Title: Neutral lipid and sphingolipid profiles of human HCT116 colorectal cancer cells at neutral or acidic pH with docosahexaenoic acid

HCT116 colorectal cancer cells were grown at physiological pH 7.4 or adapted to acidic pH 6.5. They were then given BSA-conjugated docosahexaenoic acid (DHA), or BSA alone as vehicle, for 24 hours in medium with lipid-depleted serum. DHA is an omega-3 polyunsaturated fatty acid with 22 carbons and six double bonds (22:6). Cancer cells in acidic tumour regions rely more on taking up and using fatty acids, and triacylglycerols, diacylglycerols, cholesteryl esters and sphingolipids were quantified by targeted MRM.

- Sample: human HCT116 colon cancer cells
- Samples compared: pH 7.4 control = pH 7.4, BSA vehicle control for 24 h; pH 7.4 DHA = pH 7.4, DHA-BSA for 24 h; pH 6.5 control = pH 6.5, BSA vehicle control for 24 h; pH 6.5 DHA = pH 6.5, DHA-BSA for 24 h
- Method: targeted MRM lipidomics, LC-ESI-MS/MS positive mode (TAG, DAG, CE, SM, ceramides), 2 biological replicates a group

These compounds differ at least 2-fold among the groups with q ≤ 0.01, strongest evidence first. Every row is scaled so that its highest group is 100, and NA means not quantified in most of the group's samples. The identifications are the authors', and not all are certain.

metabolite,pH 7.4 control,pH 7.4 DHA,pH 6.5 control,pH 6.5 DHA
TG 22:6_38:6,<1,20,<1,100
TG 22:6_40:7,<1,20,<1,100
TG 16:0_44:12,<1,19,<1,100
TG 22:6_38:7,<1,32,<1,100
TG 22:6_36:6,<1,28,<1,100
TG 22:6_32:0,<1,12,7,100
TG 22:6_40:6,<1,17,1,100
TG 18:1_44:12,<1,17,<1,100
TG 16:1_44:12,<1,41,<1,100
TG 22:6_36:1,<1,21,9,100
TG 22:6_34:1,1,37,9,100
TG 22:6_42:6,<1,15,2,100
TG 22:6_38:5,<1,16,3,100
TG 22:6_36:2,2,37,10,100
TG 22:6_32:1,2,60,7,100
TG 16:0_40:7,<1,32,9,100
TG 22:6_42:9,<1,17,1,100
TG 22:6_34:0,<1,4,6,100
TG 16:0_38:6,<1,15,13,100
TG 22:6_32:2,2,100,4,67
TG 22:6_38:4,<1,24,6,100
TG 22:6_42:7,<1,33,1,100
TG 22:6_34:2,3,76,9,100
TG 22:6_40:9,<1,21,2,100
TG 22:6_38:2,1,36,12,100
TG 22:6_38:3,<1,33,5,100
TG 22:6_34:3,1,57,7,100
TG 20:4_38:6,<1,12,6,100
TG 22:6_36:4,<1,43,3,100
TG 22:6_36:5,1,27,2,100
TG 44:11_22:6,<1,12,<1,100
TG 22:6_36:3,2,40,8,100
TG 16:1_38:7,2,100,2,65
TG 16:1_40:6,2,36,26,100
TG 16:1_40:7,3,100,11,98
TG 18:2_40:7,2,32,10,100
TG 16:1_36:6,2,73,10,100
TG 16:0_38:7,3,71,11,100
TG 22:6_40:2,2,50,10,100
TG 16:1_38:6,2,59,8,100
TG 16:0_44:10,27,<1,47,100
TG 20:4_38:7,<1,31,7,100
TG 18:1_42:7,1,36,18,100
TG 16:0_44:11,1,15,8,100
TG 22:6_42:11,4,23,1,100
TG 16:0_40:6,3,17,47,100
TG 22:6_40:5,1,27,11,100
TG 22:5_34:1,4,26,80,100
TG 18:0_38:7,3,34,17,100
TG 22:6_34:4,9,67,2,100
TG 16:0_42:7,2,33,17,100
TG 22:6_44:6,15,50,<1,100
TG 20:4_40:6,2,30,19,100
TG 20:4_32:0,2,30,57,100
TG 22:6_40:10,2,26,15,100
TG 44:12_22:5,1,14,<1,100
TG 22:6_40:3,2,25,5,100
TG 18:1_44:11,4,23,3,100
TG 20:5_38:6,2,37,6,100
TG 22:6_40:4,2,29,9,100
TG 22:6_42:8,2,31,4,100
TG 20:5_40:7,2,28,4,100
TG 16:0_38:5,5,14,52,100
TG 16:0_42:6,4,16,45,100
TG 16:1_42:7,6,99,18,100
TG 18:1_38:5,6,21,70,100
TG 20:4_40:7,3,19,12,100
TG 20:3_40:7,3,27,6,100
TG 18:0_40:7,3,23,10,100
TG 16:0_36:1,6,15,100,72
TG 20:3_38:6,4,43,14,100
TG 22:6_42:5,3,42,4,100
TG 16:1_42:6,3,61,32,100
TG 20:4_36:6,5,42,2,100
TG 16:0_40:8,5,27,21,100
TG 22:6_36:0,4,26,6,100
TG 22:5_36:5,2,3,37,100
TG 18:0_34:1,10,15,100,64
TG 16:1_40:8,4,100,35,97
TG 22:5_36:1,3,9,90,100
TG 18:0_32:0,8,12,86,100
TG 16:0_32:0,11,13,82,100
TG 16:0_44:7,3,44,36,100
TG 22:4_36:3,3,36,100,93
TG 20:5_38:7,5,87,4,100
TG 22:5_36:2,5,28,88,100
TG 18:1_42:6,7,39,54,100
TG 16:1_44:11,5,18,4,100
TG 16:0_40:5,8,39,100,89
TG 16:0_34:0,10,9,74,100
TG 18:0_42:7,4,41,30,100
TG 22:4_36:1,3,11,94,100
TG 20:5_32:0,5,73,19,100
TG 16:1_42:11,17,60,3,100
TG 18:0_34:0,6,10,100,99
TG 16:0_34:1,13,25,100,86
TG 22:5_38:2,9,30,93,100
TG 44:9_22:6,5,37,17,100
TG 22:5_40:2,4,14,100,94
TG 18:1_42:10,5,30,19,100
TG 18:2_38:5,5,10,61,100
TG 18:1_32:0,12,21,100,75
TG 18:0_36:6,8,20,21,100
TG 18:0_38:5,4,16,90,100
TG 22:5_36:3,5,41,68,100
TG 18:0_38:2,12,14,94,100
TG 22:5_34:2,11,71,73,100
TG 18:0_36:1,8,10,95,100
TG 18:1_34:0,15,17,94,100
TG 20:3_40:6,7,26,16,100
TG 16:0_42:10,5,25,10,100
TG 18:1_36:0,11,10,100,85
TG 20:4_38:5,7,41,53,100
TG 20:3_36:1,9,53,100,99
TG 18:0_36:2,20,19,100,96
TG 16:0_40:3,8,14,100,65
TG 22:4_32:0,6,26,67,100
TG 18:1_36:1,15,21,100,65
TG 22:5_32:1,11,32,76,100
TG 22:2_34:2,8,29,100,66
TG 20:4_36:1,13,29,84,100
TG 16:1_32:2,61,100,24,19
TG 18:0_36:3,14,37,79,100
TG 18:2_38:7,12,57,25,100
TG 18:1_38:2,20,21,100,63
TG 18:1_38:4,13,36,100,63
TG 16:0_36:2,23,24,100,76
TG 16:0_38:3,17,21,100,70
TG 22:6_44:8,8,18,17,100
TG 20:3_36:2,17,21,100,88
TG 22:5_34:3,9,60,34,100
TG 20:3_34:1,16,23,98,100
TG 18:1_36:2,21,23,100,70
TG 18:2_34:1,20,22,100,90
TG 16:1_38:5,11,51,77,100
TG 16:0_38:4,17,54,96,100
TG 18:1_38:3,16,21,100,82
TG 16:0_38:2,23,26,96,100
TG 18:1_34:1,19,32,100,83
TG 16:0_36:0,16,15,100,80
TG 18:1_42:8,13,57,42,100
TG 20:4_34:0,11,13,75,100
TG 18:3_38:6,11,44,19,100
TG 16:0_40:2,20,22,100,99
TG 18:2_36:2,15,27,100,58
TG 16:1_36:4,13,100,74,47
TG 20:2_34:2,16,31,100,59
TG 22:4_36:2,17,39,90,100
TG 18:1_40:3,17,25,100,76
TG 18:2_38:6,18,42,35,100
TG 18:0_38:3,20,17,100,88
TG 18:1_40:4,16,45,100,54
TG 16:1_36:1,20,50,100,66
TG 20:2_36:2,20,25,100,95
TG 18:0_32:1,20,39,92,100
TG 16:0_38:8,18,27,100,53
TG 20:4_34:1,21,30,100,90
TG 18:2_32:0,20,37,87,100
TG 20:2_32:1,21,48,100,100
TG 20:4_36:2,24,27,100,82
TG 20:2_34:1,28,19,96,100
TG 18:1_36:3,32,28,100,72
TG 18:0_34:2,31,39,100,86
TG 16:0_36:3,26,38,100,75
TG 16:1_32:0,31,42,80,100
TG 20:5_32:1,26,100,33,98
TG 16:0_32:1,32,51,83,100
TG 18:1_40:2,38,35,100,95
TG 16:1_38:2,35,41,100,77
TG 18:1_32:1,42,59,100,91
TG 18:1_40:7,44,57,56,100
TG 16:1_34:1,45,78,100,91

Triacylglycerols carrying a 22:6 chain are low in vehicle-treated cells at either pH, rise with DHA at pH 7.4, and are mostly highest with DHA at pH 6.5, though TG 22:6_32:2 peaks with DHA at pH 7.4. Oleate-containing TG 18:1_34:1 instead peaks in acid-adapted cells without DHA. Each triacylglycerol is named by one acyl chain, identified by neutral loss, plus the summed composition of the other two, so a single molecule can appear under more than one name.